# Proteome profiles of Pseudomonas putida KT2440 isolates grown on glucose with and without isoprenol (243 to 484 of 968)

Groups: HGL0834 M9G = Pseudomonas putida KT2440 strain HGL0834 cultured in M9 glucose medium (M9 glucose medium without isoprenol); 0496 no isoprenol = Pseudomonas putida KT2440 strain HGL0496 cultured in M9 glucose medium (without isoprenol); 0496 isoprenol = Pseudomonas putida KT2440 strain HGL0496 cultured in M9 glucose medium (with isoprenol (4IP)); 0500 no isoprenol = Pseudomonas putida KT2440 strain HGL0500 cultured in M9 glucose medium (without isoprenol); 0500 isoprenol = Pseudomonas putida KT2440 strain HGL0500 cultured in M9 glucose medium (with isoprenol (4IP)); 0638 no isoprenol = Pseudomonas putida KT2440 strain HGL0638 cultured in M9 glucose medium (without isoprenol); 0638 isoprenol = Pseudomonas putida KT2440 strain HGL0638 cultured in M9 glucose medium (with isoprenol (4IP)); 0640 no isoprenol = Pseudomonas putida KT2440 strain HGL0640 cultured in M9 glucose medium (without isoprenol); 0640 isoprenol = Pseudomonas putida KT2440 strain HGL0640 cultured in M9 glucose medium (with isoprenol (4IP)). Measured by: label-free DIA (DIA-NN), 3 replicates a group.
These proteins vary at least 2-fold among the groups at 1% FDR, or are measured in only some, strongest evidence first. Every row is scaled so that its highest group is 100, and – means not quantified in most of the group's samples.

gene,accession,description,HGL0834 M9G,0496 no isoprenol,0496 isoprenol,0500 no isoprenol,0500 isoprenol,0638 no isoprenol,0638 isoprenol,0640 no isoprenol,0640 isoprenol
acdA,Q88H69,,28,27,28,27,30,27,23,36,100
tyrS,Q88QQ2,Tyrosine--tRNA ligase,27,33,34,34,38,82,100,32,28
davB,Q88QV1,Tryptophan 2-monooxygenase,–,–,79,10,100,–,–,–,82
PP_4950,Q88D77,Metalloprotease TldD/E C-terminal domain-containing protein,97,94,52,88,51,28,15,100,55
leuA,Q88P28,2-isopropylmalate synthase,40,34,34,34,39,45,51,51,100
potA,Q88QS7,Spermidine/putrescine import ATP-binding protein PotA,100,77,8,81,5,9,–,15,4
argF,Q88NX4,Ornithine carbamoyltransferase,34,44,57,43,61,51,100,27,48
PP_2233,Q88KQ7,"Hydrolase, isochorismatase family",100,100,53,89,46,53,15,73,30
yfhM,Q88QC4,Alpha-2-macroglobulin,100,2,–,3,1,6,2,3,3
PP_4959,Q88D68,Diguanylate cyclase,100,3,–,4,–,–,–,5,–
PP_4642,Q88E26,Cyclic diguanosine monophosphate-binding protein,100,64,14,49,20,37,4,44,36
adk,P0A136,Adenylate kinase,65,93,53,95,51,89,36,100,50
gdhB,Q88L55,NAD-specific glutamate dehydrogenase,59,55,38,55,36,100,46,62,41
fdoH,Q88QK1,Formate dehydrogenase iron-sulfur subunit,100,53,24,48,21,16,–,22,21
aldA,Q88K06,Aldehyde dehydrogenase,17,10,67,15,67,20,100,18,70
PP_4259,Q88F40,Iron-sulfur cluster-binding protein,60,89,21,96,11,100,15,93,17
cysP,Q88CK9,,18,52,23,32,18,97,21,100,18
glnA,Q88CY3,Glutamine synthetase,39,41,48,41,52,79,100,66,62
exbD,Q88C76,Biopolymer transport protein ExbD,–,–,9,5,8,–,11,100,10
PP_3662,Q88GQ6,AMP nucleosidase,79,46,60,58,62,25,17,50,100
dctD-II,Q88NY7,C4-dicarboxylate transport transcriptional regulatory protein,69,65,95,62,100,9,73,58,65
PP_0299,Q88R35,Uncharacterized protein,99,93,79,100,65,34,19,50,52
PP_5154,Q88CM6,D-2-hydroxyglutarate dehydrogenase,51,75,61,73,56,50,16,100,73
yqhD,Q88K01,"Alcohol dehydrogenase, NAD(P)-dependent",14,15,100,24,79,11,67,13,20
malQ,Q88FN7,4-alpha-glucanotransferase,100,5,3,4,–,–,–,2,5
PP_3415,Q88HE5,"Transcriptional regulator, LacI family",100,82,74,69,68,7,36,–,–
thiE,Q88DP1,Thiamine-phosphate synthase,94,96,43,100,57,35,12,89,66
htpG,Q88FB9,Chaperone protein HtpG,73,39,69,40,76,69,100,63,93
fdoI,Q88QK0,"Formate dehydrogenase-O, gamma subunit",100,20,–,41,–,–,–,7,4
gcvT-I,Q88P67,aminomethyltransferase,95,90,30,76,34,32,29,100,85
ccoN-II,Q88F44,cytochrome-c oxidase,43,62,19,65,13,100,6,92,29
metY,Q88JW9,,100,5,4,5,5,6,–,2,8
PP_0804,Q88PP4,"Protein secretion ABC efflux system, permease and ATP-binding protein",100,25,26,29,26,24,25,23,24
mgtE,Q88EJ1,Magnesium transporter MgtE,35,46,10,31,8,100,87,37,21
PP_4260,Q88F39,FixH family protein,59,75,63,73,9,100,7,85,10
PP_1113,Q88NU1,cysteine synthase,74,84,51,82,45,59,9,100,55
gltI,Q88NY2,Glutamate / aspartate ABC transporter-periplasmic binding protein,42,30,80,30,100,35,53,40,45
PP_0357,Q88QX7,Glycine cleavage system transcriptional repressor,100,4,–,3,1,–,–,6,6
PP_3680,Q88GP0,OLD protein-like TOPRIM domain-containing protein,100,21,26,21,17,–,2,17,16
algC,Q88C93,Phosphomannomutase/phosphoglucomutase,55,12,24,13,30,43,29,76,100
yegQ,Q88KT3,Peptidase,55,50,8,59,11,100,28,42,33
PP_4178,Q88FC0,Dienelactone hydrolase family protein,86,32,24,31,33,48,32,86,100
pntB,Q88RH4,NAD(P) transhydrogenase subunit beta,68,75,17,66,12,77,24,100,23
pcaB,Q88N37,"3-carboxy-cis,cis-muconate cycloisomerase",100,82,34,64,26,41,12,48,59
oprQ,Q88R66,Outer-membrane porin D,100,48,55,49,71,45,62,34,31
PP_5126,Q88CQ4,HDOD domain-containing protein,6,13,100,62,91,75,14,3,77
ccoN-I,Q88F49,cytochrome-c oxidase,80,94,25,94,23,99,–,100,27
PP_1959,Q88LH3,Uncharacterized protein,100,56,–,43,9,14,–,24,–
PP_3547,Q88H18,"2,3-dihydroxy-2,3-dihydro-p-cumate dehydrogenase",94,100,66,82,62,63,17,47,36
tufA,Q88QP8,Elongation factor Tu-A,57,53,40,53,39,56,36,100,50
PP_2084,Q88L51,Putative 4-hydroxy-4-methyl-2-oxoglutarate aldolase,63,100,69,94,65,46,20,66,52
PP_4867,Q88DF8,"Branched-chain amino acid ABC transporter, periplasmic amino acid-binding protein (BraC-like)",97,61,44,61,36,44,22,100,29
adhB,Q88GU4,Alcohol dehydrogenase cytochrome c subunit,33,4,86,11,100,–,–,–,8
rdgC,Q88M72,Recombination-associated protein RdgC,33,37,39,35,42,68,100,41,52
PP_2396,Q88K95,DUF4174 domain-containing protein,100,50,53,53,55,35,27,70,64
PP_3135,Q88I66,Glycosyl transferase,100,38,8,15,–,–,–,10,–
PP_3636,Q88GT2,"Sulfonate ABC transporter, periplasmic sulfonate-binding protein",100,–,6,6,–,–,–,–,6
PP_0581,Q88QB3,3-oxoacyl-(Acyl-carrier-protein) reductase,100,34,27,27,25,13,15,52,27
gltD,Q88CV5,Glutamate synthase (NADPH) beta subunit,50,38,33,36,46,86,100,37,60
PP_0886,Q88PG4,DUF541 domain-containing protein,57,23,24,24,26,46,30,93,100
PP_5267,Q88CB4,Cytochrome c5,86,82,9,80,11,85,5,100,13
dctA,Q88NL9,C4-dicarboxylate transport protein,68,100,33,97,33,68,18,85,78
PP_2238,Q88KQ2,Metallopeptidase,100,63,62,55,55,35,19,31,60
PP_2491,Q88K02,ThiJ/PfpI family protein,23,21,53,30,100,11,45,5,35
PP_2128,Q88L09,CheV-like chemotaxis protein,62,73,18,68,18,100,19,71,22
gap-2,Q88KZ0,,41,54,73,54,76,79,100,73,100
gnuK,Q88HE4,Gluconokinase,36,21,40,24,31,59,90,100,62
PP_1372,Q88N44,AAA+ ATPase domain-containing protein,100,63,45,47,43,28,10,30,32
selB,Q88QJ7,Selenocysteyl-tRNA-specific translation elongation factor,100,25,5,25,4,6,–,25,12
PP_4704,Q88DW4,DUF748 domain-containing protein,100,13,4,6,6,4,–,10,2
hexR,Q88P32,HTH-type transcriptional regulator HexR,62,46,95,49,100,39,80,10,36
gltP,Q88RJ2,Probable proton/glutamate-aspartate symporter,–,–,20,–,73,10,100,–,18
cyoA,Q88PN7,Ubiquinol oxidase subunit 2,34,53,36,51,42,80,100,79,60
PP_4849,Q88DH6,DnaK protein,18,29,9,33,23,85,100,49,26
dppA,Q88PG8,,98,57,15,55,15,100,14,72,17
sodB,Q88PD5,Superoxide dismutase [Fe],90,85,99,80,100,49,49,34,87
rnt,Q88NW8,Ribonuclease T,30,36,79,27,100,41,92,31,71
PP_0173,Q88RF7,Transcriptional factor-related protein,100,–,–,7,–,–,–,–,–
gntP,Q88HE3,,34,24,48,22,44,40,73,65,100
ptxD,Q88HI1,Phosphonate dehydrogenase,100,62,54,63,49,67,24,42,29
PP_1792,Q88LY4,"Glycosyl transferase, group 2 family protein",100,44,32,40,23,36,12,19,20
PP_3785,Q88GD9,Uncharacterized protein,100,6,–,–,–,–,3,–,–
ydcS,Q88MT2,"Polyamine ABC transporter, periplasmic polyamine-binding protein",100,19,23,15,21,15,11,45,16
PP_1822,Q88LV5,GST N-terminal domain-containing protein,–,22,54,19,54,43,100,11,22
nfxB,Q88J29,HTH-type transcriptional regulator nfxB,17,20,88,12,100,21,75,18,73
PP_3384,Q88HH4,Gluconate 2-dehydrogenase gamma subunit,83,78,100,78,97,69,98,27,28
ttgB,Q88N31,Probable efflux pump membrane transporter TtgB,46,43,100,–,–,13,42,2,–
gltL,Q88NY5,Glutamate / aspartate ABC transporter-ATP binding subunit,33,21,53,12,100,21,60,22,39
prpD,Q88KF2,2-methylcitrate dehydratase,100,50,32,19,6,–,–,32,6
PP_1721,Q88M53,Phosphoserine phosphatase,100,28,12,28,6,8,–,34,11
tal,Q88KX1,Transaldolase,100,100,76,95,78,57,34,73,94
speA,Q88QC7,Biosynthetic arginine decarboxylase,66,63,29,62,32,100,78,78,46
purB,Q88FR7,Adenylosuccinate lyase,40,49,51,50,53,82,100,80,73
trpE,Q88QS1,Anthranilate synthase component 1,66,72,42,70,40,34,28,100,70
pgl,Q88P30,6-phosphogluconolactonase,100,58,54,60,51,61,41,61,49
purF,Q88LD5,Amidophosphoribosyltransferase,39,57,74,56,66,86,100,67,67
PP_4573,Q88E93,"ATPase, AAA family",81,100,91,99,82,54,29,59,78
PP_0861,Q88PI9,Outer membrane ferric siderophore receptor,–,5,3,–,2,–,–,100,–
PP_0285,Q88R49,Probable Fe(2+)-trafficking protein,9,17,27,18,32,78,100,23,46
chrR,Q88FF8,Quinone reductase,100,59,24,53,16,43,17,93,42
PP_3491,Q88H70,3-hydroxyisobutyryl-CoA hydrolase,60,19,17,20,20,20,19,34,100
PP_4669,Q88DZ9,OmpA family protein,100,6,–,5,–,–,–,–,–
argT,Q88EH7,Lysine / arginine / ornithine ABC transporter-periplasmic binding protein,39,63,51,69,48,100,67,78,48
PP_0563,Q88QD1,diguanylate cyclase,41,100,3,86,13,19,–,35,4
prs,Q88PX6,Ribose-phosphate pyrophosphokinase,42,45,49,49,53,87,100,69,59
sucC,Q88FB2,Succinate--CoA ligase [ADP-forming] subunit beta,44,47,64,47,61,54,76,63,100
braG,Q88NR8,,46,85,53,88,56,100,53,65,31
msrA,Q88QZ8,Peptide methionine sulfoxide reductase MsrA,72,94,86,100,80,50,32,63,59
PP_2364,Q88KC6,Peptidase M14 domain-containing protein,61,85,100,83,79,52,36,55,92
PP_4151,Q88FE6,Excisionase domain protein,100,27,34,32,40,20,41,16,56
eutB,Q88QF1,Ethanolamine ammonia-lyase large subunit,91,78,17,59,12,8,–,59,100
tonB,Q88C75,Protein TonB,–,15,18,8,37,7,12,100,20
htpX,Q88LQ8,Protease HtpX,11,10,49,15,47,19,100,22,49
cysE,Q88PL0,serine O-acetyltransferase,32,41,49,39,22,88,100,18,27
ispB,Q88Q11,Octaprenyl diphosphate synthase,37,37,32,37,36,95,100,78,68
PP_1392,Q88N24,NAD-binding protein,47,57,79,57,61,66,100,25,35
estB,Q88NB6,Carboxylesterase 2,34,40,42,43,44,100,97,30,37
PP_1510,Q88MR0,Carboxyvinyl-carboxyphosphonate phosphorylmutase,100,–,5,20,8,–,–,13,11
PP_5156,Q88CM4,DUF4399 domain-containing protein,100,41,41,34,45,29,25,49,68
mcpA,Q88KP1,Methyl-accepting chemotaxis protein McpA,100,72,23,71,31,47,32,60,13
PP_4923,Q88DA4,Outer membrane efflux protein,100,20,55,29,29,9,29,16,32
csiR,Q88IU1,DNA-binding transcriptional repressor,38,74,65,68,100,8,–,36,91
PP_2536,Q88JW1,Glutathione S-transferase family protein,100,25,25,31,18,9,–,13,24
PP_1958,Q88LH4,Uncharacterized protein,100,53,51,54,43,25,22,44,47
argA,P0A0Z9,Amino-acid acetyltransferase,48,53,44,51,43,100,77,31,28
PP_2827,Q88J22,"Alcohol dehydrogenase, zinc-containing",40,57,100,54,92,38,33,39,56
PP_0203,Q88RC9,Dipeptidase,100,–,4,4,3,–,–,–,–
PP_3107,Q88I92,DUF1795 domain-containing protein,100,7,8,7,7,7,8,12,14
PP_1752,Q88M23,Polyphosphate kinase-2-related domain-containing protein,100,37,36,36,30,24,16,45,53
PP_2307,Q88KI3,CHAD domain-containing protein,100,18,45,33,35,8,17,31,18
PP_2652,Q88JJ7,Hydratase/decarboxylase,86,90,100,77,75,36,–,20,11
PP_5202,Q88CH9,Cell division protein ZapA,100,76,39,73,46,74,7,67,67
kauB,Q88CA3,4-guanidinobutyraldehyde dehydrogenase,41,40,54,39,49,34,38,78,100
PP_0909,Q88PE1,Imelysin-like domain-containing protein,21,42,57,41,61,32,49,100,57
PP_3825,Q88GA0,DUF1883 domain-containing protein,24,30,66,37,70,64,100,52,71
PP_4689,Q88DX9,"Heme/hemin ABC transporter, periplasmic heme/hemin-binding protein",14,12,16,9,20,11,14,100,20
cheA,Q88EW4,Chemotaxis protein CheA,100,90,42,88,46,93,49,72,42
PP_0925,Q88PC5,Acyl-CoA dehydrogenase,77,95,87,100,74,49,12,57,64
PP_0747,Q88PV1,Hypoxanthine-guanine phosphoribosyltransferase,18,25,16,36,34,88,100,29,46
lldD,Q88DT3,L-lactate dehydrogenase,27,49,29,44,24,50,31,100,31
ghrB,Q88NF1,2-ketoaldonate reductase / hydroxypyruvate/glyoxylate reductase,36,44,97,46,100,34,61,25,76
PP_4316,Q88EY4,D-isomer specific 2-hydroxyacid dehydrogenase family protein,34,75,100,93,73,40,24,40,32
ptsP,Q88CN5,phosphoenolpyruvate--protein phosphotransferase,100,96,97,90,86,41,36,65,64
pstS,Q88C54,,45,26,100,23,82,20,54,22,42
tsaD,Q88QU6,tRNA N6-adenosine threonylcarbamoyltransferase,23,19,23,15,26,79,100,37,39
lpd3,Q88C17,,100,90,93,94,89,19,14,24,38
PP_1395,Q88N21,"Transcriptional regulator, AraC family",47,29,100,23,86,17,27,11,14
PP_4570,Q88E96,Aspartyl/asparaginy/proline hydroxylase domain-containing protein,100,37,30,38,34,17,18,30,28
PP_2447,Q88K45,Peptidase C39 family protein,74,62,40,100,79,41,22,9,42
fadH,Q88LC7,"2,4-dienoyl-CoA reductase",45,57,67,56,74,27,27,28,100
PP_0887,Q88PG3,histidine kinase,41,61,15,46,24,100,30,70,11
PP_2380,Q88KB0,Transporter,53,66,28,77,38,71,32,100,32
aroP-II,Q88EG8,Aromatic amino acid transport protein,18,35,24,39,18,100,84,54,32
PP_0860,Q88PJ0,"Sulfite reductase, flavoprotein component",–,12,–,–,–,–,–,100,5
obg,Q88Q08,GTPase Obg,39,36,41,34,50,70,100,50,39
etfB,Q88F96,Electron transfer flavoprotein subunit beta,45,58,56,55,57,53,43,55,100
PP_5232,Q88CE9,Transcriptional regulator SutA RNAP-binding domain-containing protein,100,33,27,36,25,48,45,55,43
ppkB,Q88PY6,ADP/GDP-polyphosphate phosphotransferase,100,22,28,6,7,–,–,24,–
PP_1633,Q88ME0,Quorum-sensing-regulated virulence factor,29,28,42,35,58,32,16,49,100
purD,Q88DK2,Phosphoribosylamine--glycine ligase,62,54,47,55,55,86,100,68,60
PP_2474,Q88K19,Glutathione S-transferase family protein,46,60,65,61,86,57,100,21,36
PP_3484,Q88H77,Response regulator receiver protein,100,41,26,23,38,15,7,47,46
PP_4593,Q88E73,DUF465 domain-containing protein,100,42,–,–,3,20,–,10,12
PP_3707,Q88GL4,DUF6602 domain-containing protein,72,100,73,93,58,91,48,24,46
nudL,Q88MW5,NUDIX hydrolase with low 3-phosphohydroxypyruvate phosphatase activity,82,93,100,92,85,41,24,69,69
PP_3127,Q88I74,Exopolysaccharide transport protein,100,26,12,28,11,11,–,12,12
PP_1230,Q88NH9,DUF945 domain-containing protein,100,17,17,14,17,5,10,18,22
PP_2669,Q88JI0,Outer membrane protein,–,87,–,100,–,64,–,54,15
PP_3443,Q88HB7,Glyceraldehyde-3-phosphate dehydrogenase,68,86,100,84,74,66,48,66,49
oprE,Q88R99,Outer-membrane porin E,100,81,81,80,79,61,51,54,37
copR,Q88C00,,38,22,54,20,60,36,100,9,55
PP_1983,Q88LF0,PAS/PAC/GAF sensor-containing diguanylate cyclase/phosphodiesterase,100,33,42,34,53,15,–,9,17
rmlC,Q88LZ4,,100,45,23,41,38,35,23,49,38
benA,Q88I40,"Benzoate 1,2-dioxygenase subunit alpha",100,–,–,–,–,–,–,–,10
PP_1442,Q88MX6,Proteinase inhibitor I42 chagasin domain-containing protein,45,100,49,48,58,41,20,3,37
proS,Q88NK2,Proline--tRNA ligase,48,54,58,54,60,100,95,59,65
mqo3,Q88IS4,Probable malate:quinone oxidoreductase 3,100,23,25,12,20,7,12,16,13
suhB,Q88PL2,Inositol-1-monophosphatase,57,47,68,51,73,71,100,36,51
PP_0550,Q88QE4,NAD(P)-binding domain-containing protein,100,34,9,31,8,–,–,27,11
PP_0288,Q88R46,Oxalate/formate antiporter,18,37,20,91,14,100,33,36,21
gcd,Q88MX4,Quinoprotein glucose dehydrogenase,100,35,30,39,31,30,40,53,23
PP_3155,Q88I46,Metal-pseudopaline receptor CntO,15,29,16,27,21,24,–,100,12
PP_5382,Q88C01,Exported protein,–,31,70,–,53,31,98,16,100
PP_2037,Q88L98,Aldolase,100,–,–,8,–,–,–,–,–
PP_3509,Q88H56,Bleomycin resistance protein,100,40,27,29,28,14,11,21,45
ycfJ,Q88PL3,Regulator of flagellation,28,–,30,11,35,49,47,56,100
PP_4203,Q88F95,Electron transfer flavoprotein-ubiquinone oxidoreductase,34,44,63,43,64,46,52,44,100
idh,Q88FS1,Isocitrate dehydrogenase [NADP],60,51,100,47,88,47,91,60,79
PP_1056,Q88NZ7,Iron-chelator utilization protein,100,67,37,76,44,28,14,56,34
tsaA,Q88NW9,Thioredoxin peroxidase,55,73,100,69,95,46,78,63,67
PP_0672,Q88Q26,cyclic-guanylate-specific phosphodiesterase,57,100,45,86,21,43,17,12,9
PP_2422,Q88K69,Carboxymuconolactone decarboxylase-like domain-containing protein,39,72,44,77,19,92,36,100,22
rmlA,Q88LZ3,,100,24,13,23,12,23,7,15,19
PP_2928,Q88IS1,Saccharopine dehydrogenase,45,52,54,55,63,59,100,61,65
ribF,Q88Q93,Riboflavin biosynthesis protein,36,46,100,31,64,78,100,15,24
PP_5304,Q88C79,Lipoprotein,37,42,38,40,36,100,78,49,50
hutH,Q88CZ7,Histidine ammonia-lyase,9,27,63,15,66,100,44,57,86
plpB,Q88CL5,NLPA lipoprotein,36,52,38,49,35,100,48,69,38
PP_1526,Q88MP4,Beta-monoglucosyldiacylglycerol synthase,100,53,77,50,37,18,10,22,52
PP_1738,Q88M37,Serine/threonine protein kinase,100,60,33,71,36,31,16,71,71
PP_1502,Q88MR7,OmpA family protein,36,21,26,21,23,6,22,34,100
ybiT,Q88IR3,Probable ATP-binding protein YbiT,26,35,21,50,50,85,100,47,35
PP_0091,Q88RN8,Lipoprotein,100,92,33,74,64,–,–,46,15
PP_4760,Q88DR3,"Alcohol dehydrogenase, zinc-containing",94,52,39,52,37,24,22,100,46
thiI,Q88CY4,tRNA sulfurtransferase,30,31,50,29,57,64,100,75,52
PP_0985,Q88P68,,100,76,50,74,53,48,25,49,42
tig,Q88KJ1,Trigger factor,52,50,63,50,70,68,100,58,75
PP_3692,Q88GM9,RecF/RecN/SMC N-terminal domain-containing protein,100,11,–,9,–,–,14,3,–
fimV,Q88LE1,Motility protein fimV,100,54,44,49,43,35,31,48,50
dppA-II,Q88PG6,Dipeptide ABC transporter-periplasmic binding protein,100,57,36,68,39,79,12,71,30
erpA,Q88QQ5,Iron-sulfur cluster insertion protein ErpA,47,45,72,52,81,50,100,24,40
glpK,Q88NX8,Glycerol kinase,42,17,43,20,30,34,100,32,71
sahR,Q88D61,Transcriptional regulator of methionine metabolism,100,–,16,–,12,–,–,9,16
cheB1,Q88EW5,Protein-glutamate methylesterase/protein-glutamine glutaminase of group 1 operon,100,73,36,76,42,86,57,75,46
apaH,Q88QT8,"Bis(5'-nucleosyl)-tetraphosphatase, symmetrical",64,55,45,67,100,34,10,17,30
PP_3539,Q88H26,Transcriptional regulator,–,–,75,–,79,19,100,–,91
PP_3627,Q88GU0,Uncharacterized protein,100,50,55,52,46,16,14,33,25
PP_0280,Q88R54,Arginine ABC transporter permease protein ArtM,38,43,9,19,16,91,100,34,24
PP_2666,Q88JI3,Rhodanese domain-containing protein,–,47,27,44,30,100,44,73,42
PP_3693,Q88GM8,"Transcriptional regulator MvaT, P16 subunit",100,76,61,81,62,64,39,46,43
glgB,Q88FN1,"1,4-alpha-glucan branching enzyme GlgB",100,46,19,29,20,7,8,65,42
dppF,Q88PH2,ABC-type dipeptide transporter,62,45,17,70,22,100,–,65,35
PP_5322,Q88C61,Metal ion transporter,69,54,68,53,100,54,87,21,57
ydiJ,Q88EH0,D-2-hydroxyglutarate dehydrogenase,50,47,36,45,58,84,100,60,39
PP_4319,Q88EY2,Lipoprotein,36,66,32,67,28,100,19,51,19
ampC,Q88IX3,Beta-lactamase,100,16,31,18,54,10,28,9,30
PP_4377,Q88ES6,Flagellin FlaG,100,68,28,77,21,34,16,52,15
slyB,Q88NS3,Outer membrane lipoprotein,33,28,51,29,50,56,100,36,90
fadD-II,Q88EB6,Long-chain-fatty-acid--CoA ligase,100,6,27,25,24,–,–,27,51
cadA-II,Q88QA8,P-type Cu(+) transporter,100,24,66,32,62,18,32,29,75
tpm,Q88LQ9,Thiopurine S-methyltransferase,28,100,83,87,73,14,12,18,74
trmJ,Q88PL1,tRNA (cytidine/uridine-2'-O-)-methyltransferase TrmJ,23,34,49,47,49,98,100,29,50
PP_3290,Q88HR3,Universal stress protein family,100,64,–,36,–,9,–,35,–
ycaC-IV,Q88CC6,Hydrolase,–,86,96,100,66,18,98,–,84
yajC,Q88PL6,Sec translocon accessory complex subunit YajC,47,48,65,47,67,58,100,54,64
PP_2345,Q88KE5,PepSY domain-containing protein,100,38,17,33,23,30,12,59,23
aapP,Q88NB2,,49,35,47,61,26,100,15,88,–
mioC,Q88E40,,66,60,77,41,86,53,100,20,66
PP_0368,Q88QW6,3-methylmercaptopropionyl-CoA dehydrogenase,97,52,79,47,99,43,55,62,100
coq7,Q88QR1,3-demethoxyubiquinol 3-hydroxylase,26,70,64,59,55,33,51,100,67
PP_0859,Q88PJ1,Omega-amidase YafV,85,98,58,100,56,69,23,59,39
priA,Q88CU2,Replication restart protein PriA,20,22,28,28,22,79,100,9,10